Human cells expressing FBXL12, FBXL15 or Renilla luciferase fusion constructs targeting BCR-ABL1, at 0 and 24 h

This experiment comes from a proteome-scale screen for human proteins that degrade or stabilize a target protein once they are brought close to it. Human cells expressed fusion constructs of the F-box proteins FBXL12 or FBXL15, or of Renilla luciferase as an inert control, aimed at the oncogenic kinase fusion BCR-ABL1. Cells were sampled at 0 h and at 24 h. F-box proteins are the substrate-recruiting subunits of SCF (CUL1-based) ubiquitin ligases, which mark proteins for destruction by the proteasome.

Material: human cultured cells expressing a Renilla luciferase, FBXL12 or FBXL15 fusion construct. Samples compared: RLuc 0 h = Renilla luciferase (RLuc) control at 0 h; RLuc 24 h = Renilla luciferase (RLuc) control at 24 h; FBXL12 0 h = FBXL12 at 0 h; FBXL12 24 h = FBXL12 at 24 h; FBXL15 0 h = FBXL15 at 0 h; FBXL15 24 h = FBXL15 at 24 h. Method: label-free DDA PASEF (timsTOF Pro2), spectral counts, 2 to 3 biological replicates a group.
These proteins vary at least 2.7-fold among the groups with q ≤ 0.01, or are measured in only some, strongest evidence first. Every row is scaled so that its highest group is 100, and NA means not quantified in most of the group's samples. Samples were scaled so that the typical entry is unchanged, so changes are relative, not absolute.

ATP5IF1 (ATPase inhibitor, mitochondrial) — RLuc 0 h = 12, RLuc 24 h = 13, FBXL12 0 h = 7, FBXL12 24 h = 18, FBXL15 0 h = 27, FBXL15 24 h = 100
FBXL12 (F-box/LRR-repeat protein 12) — RLuc 0 h = 10, RLuc 24 h = 11, FBXL12 0 h = 19, FBXL12 24 h = 100, FBXL15 0 h = 16, FBXL15 24 h = 13
PLIN2 (Perilipin-2) — RLuc 0 h = 37, RLuc 24 h = 39, FBXL12 0 h = 7, FBXL12 24 h = 27, FBXL15 0 h = 56, FBXL15 24 h = 100
FTH1 (Ferritin heavy chain) — RLuc 0 h = 39, RLuc 24 h = 31, FBXL12 0 h = 9, FBXL12 24 h = 23, FBXL15 0 h = 78, FBXL15 24 h = 100
POLR1A (DNA-directed RNA polymerase I subunit RPA1) — RLuc 0 h = 100, RLuc 24 h = 71, FBXL12 0 h = 90, FBXL12 24 h = 33, FBXL15 0 h = 78, FBXL15 24 h = 20
AK6 (Adenylate kinase isoenzyme 6) — RLuc 0 h = 77, RLuc 24 h = 100, FBXL12 0 h = 70, FBXL12 24 h = 35, FBXL15 0 h = 40, FBXL15 24 h = 11
BCR (Breakpoint cluster region protein) — RLuc 0 h = 100, RLuc 24 h = 85, FBXL12 0 h = 86, FBXL12 24 h = 26, FBXL15 0 h = 68, FBXL15 24 h = 11
ABL1 (Tyrosine-protein kinase ABL1) — RLuc 0 h = 100, RLuc 24 h = 87, FBXL12 0 h = 85, FBXL12 24 h = 11, FBXL15 0 h = 75, FBXL15 24 h = NA
FTL (Ferritin light chain) — RLuc 0 h = 31, RLuc 24 h = 26, FBXL12 0 h = 26, FBXL12 24 h = 19, FBXL15 0 h = 60, FBXL15 24 h = 100
SUPT6H (Transcription elongation factor SPT6) — RLuc 0 h = 81, RLuc 24 h = 70, FBXL12 0 h = 100, FBXL12 24 h = 37, FBXL15 0 h = 79, FBXL15 24 h = 22
TPM4 (Tropomyosin alpha-4 chain) — RLuc 0 h = 27, RLuc 24 h = 16, FBXL12 0 h = 15, FBXL12 24 h = 13, FBXL15 0 h = 65, FBXL15 24 h = 100
RRM2 (Ribonucleoside-diphosphate reductase subunit M2) — RLuc 0 h = 88, RLuc 24 h = 86, FBXL12 0 h = 100, FBXL12 24 h = 43, FBXL15 0 h = 84, FBXL15 24 h = 25
CDKAL1 (Threonylcarbamoyladenosine tRNA methylthiotransferase) — RLuc 0 h = 100, RLuc 24 h = 93, FBXL12 0 h = 95, FBXL12 24 h = 89, FBXL15 0 h = 81, FBXL15 24 h = 15
ANLN (Anillin) — RLuc 0 h = 74, RLuc 24 h = 70, FBXL12 0 h = 30, FBXL12 24 h = 18, FBXL15 0 h = 100, FBXL15 24 h = 70
PPOX (Protoporphyrinogen oxidase) — RLuc 0 h = 29, RLuc 24 h = 26, FBXL12 0 h = 39, FBXL12 24 h = 100, FBXL15 0 h = 35, FBXL15 24 h = 57
BAG3 (BAG family molecular chaperone regulator 3) — RLuc 0 h = 55, RLuc 24 h = 18, FBXL12 0 h = 86, FBXL12 24 h = 56, FBXL15 0 h = 100, FBXL15 24 h = 41
GLUL (Glutamine synthetase) — RLuc 0 h = 94, RLuc 24 h = 95, FBXL12 0 h = 100, FBXL12 24 h = 28, FBXL15 0 h = 68, FBXL15 24 h = 64
BAIAP2 (BAR/IMD domain-containing adapter protein 2) — RLuc 0 h = 100, RLuc 24 h = 86, FBXL12 0 h = 99, FBXL12 24 h = 65, FBXL15 0 h = 67, FBXL15 24 h = 28
DFFA (DNA fragmentation factor subunit alpha) — RLuc 0 h = 100, RLuc 24 h = 88, FBXL12 0 h = 68, FBXL12 24 h = 51, FBXL15 0 h = 66, FBXL15 24 h = 24
SNW1 (SNW domain-containing protein 1) — RLuc 0 h = 99, RLuc 24 h = 100, FBXL12 0 h = 85, FBXL12 24 h = 72, FBXL15 0 h = 64, FBXL15 24 h = 30
RIF1 (Telomere-associated protein RIF1) — RLuc 0 h = 66, RLuc 24 h = 74, FBXL12 0 h = 100, FBXL12 24 h = 69, FBXL15 0 h = 59, FBXL15 24 h = 26
CLUH (Clustered mitochondria protein homolog) — RLuc 0 h = 90, RLuc 24 h = 100, FBXL12 0 h = 92, FBXL12 24 h = 60, FBXL15 0 h = 56, FBXL15 24 h = 26
EIF3G (Eukaryotic translation initiation factor 3 subunit G) — RLuc 0 h = 84, RLuc 24 h = 87, FBXL12 0 h = 100, FBXL12 24 h = 75, FBXL15 0 h = 68, FBXL15 24 h = 36
USP10 (Ubiquitin carboxyl-terminal hydrolase 10) — RLuc 0 h = 97, RLuc 24 h = 87, FBXL12 0 h = 100, FBXL12 24 h = 68, FBXL15 0 h = 77, FBXL15 24 h = 37
PRRC2C (Protein PRRC2C) — RLuc 0 h = 80, RLuc 24 h = 84, FBXL12 0 h = 100, FBXL12 24 h = 97, FBXL15 0 h = 83, FBXL15 24 h = 30
PGM3 (Phosphoacetylglucosamine mutase) — RLuc 0 h = 65, RLuc 24 h = 64, FBXL12 0 h = 37, FBXL12 24 h = 59, FBXL15 0 h = 57, FBXL15 24 h = 100

BCR and ABL1 are lowest at 24 h in both F-box groups, and ABL1 is not detected at 24 h with FBXL15, while they stay comparatively high in the luciferase controls; FBXL12 itself peaks in its own 24 h group. Peptides assigned to BCR and ABL1 cannot be separated between the BCR-ABL1 fusion and the normal proteins. The FBXL15 24 h group also shows the highest ferritin heavy and light chains and perilipin-2, and lower RRM2 and POLR1A, which may reflect downstream effects of losing BCR-ABL1 signalling, such as reduced proliferation.